**Mouse lung proteome at 3 and 24 hours after Bothrops jararaca venom injection compared with saline**

Mice were injected with Bothrops jararaca venom or with saline, and whole lungs were collected 3 or 24 hours later and analysed by label-free proteomics. The venom of this South American pit viper is rich in metalloproteinases and serine proteases, with smaller amounts of phospholipases A2. These cause bleeding, consumption of clotting factors and strong inflammation, and can injure organs far from the bite, including the lung.

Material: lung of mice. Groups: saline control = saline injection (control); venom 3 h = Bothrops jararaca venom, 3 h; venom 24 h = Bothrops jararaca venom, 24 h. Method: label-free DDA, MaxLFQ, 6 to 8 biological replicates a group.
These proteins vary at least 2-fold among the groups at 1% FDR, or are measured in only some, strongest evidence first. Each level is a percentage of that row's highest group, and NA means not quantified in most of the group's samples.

symbol,description,saline control,venom 3 h,venom 24 h
Itih4,"Inter alpha-trypsin inhibitor, heavy chain 4",21,20,100
C3,Complement C3,53,41,100
Itih3,Inter-alpha-trypsin inhibitor heavy chain H3,35,29,100
Mpo,Myeloperoxidase,31,100,41
Saa1,Serum amyloid A-1 protein,NA,20,100
Camp,Cathelicidin antimicrobial peptide,17,100,38
Apcs,Serum amyloid P-component,18,NA,100
Ngp,Neutrophilic granule protein,30,100,43
Elane,Neutrophil elastase,39,100,45
Saa2,Serum amyloid A-2 protein,NA,23,100
Serpinb1a,Leukocyte elastase inhibitor A,100,45,85
Serpinc1,Antithrombin-III,89,36,100
Pzp,Pregnancy zone protein,79,48,100
Hspg2,Basement membrane-specific heparan sulfate proteoglycan core protein,54,100,46
Ctsg,Cathepsin G,38,100,46
F13a1,Coagulation factor XIII A chain,70,100,49
Itgam,Integrin alpha-M,52,100,38
Apob,Apolipoprotein B-100,40,NA,100
Limd1,LIM domain-containing protein 1,46,87,100
Ncf2,Neutrophil cytosol factor 2,49,100,NA
S100a9,Protein S100-A9,42,100,48
Chil3,Chitinase-like protein 3,44,100,52
Ahsg,Alpha-2-HS-glycoprotein,53,48,100
Fga,Fibrinogen alpha chain,59,49,100

Neutrophil granule and activation proteins (myeloperoxidase, neutrophil elastase, cathepsin G, cathelicidin, neutrophilic granule protein, S100-A9 and integrin alpha-M) are highest at 3 hours, consistent with an early influx of neutrophils into the lung. By 24 hours the top levels shift to liver-made acute-phase plasma proteins such as serum amyloid A-1 and A-2, serum amyloid P-component, inter-alpha-trypsin inhibitor heavy chains and complement C3; serum amyloid A was not detected in saline lungs. Lung tissue holds a lot of blood, so these plasma proteins largely reflect circulating levels rather than synthesis in the lung.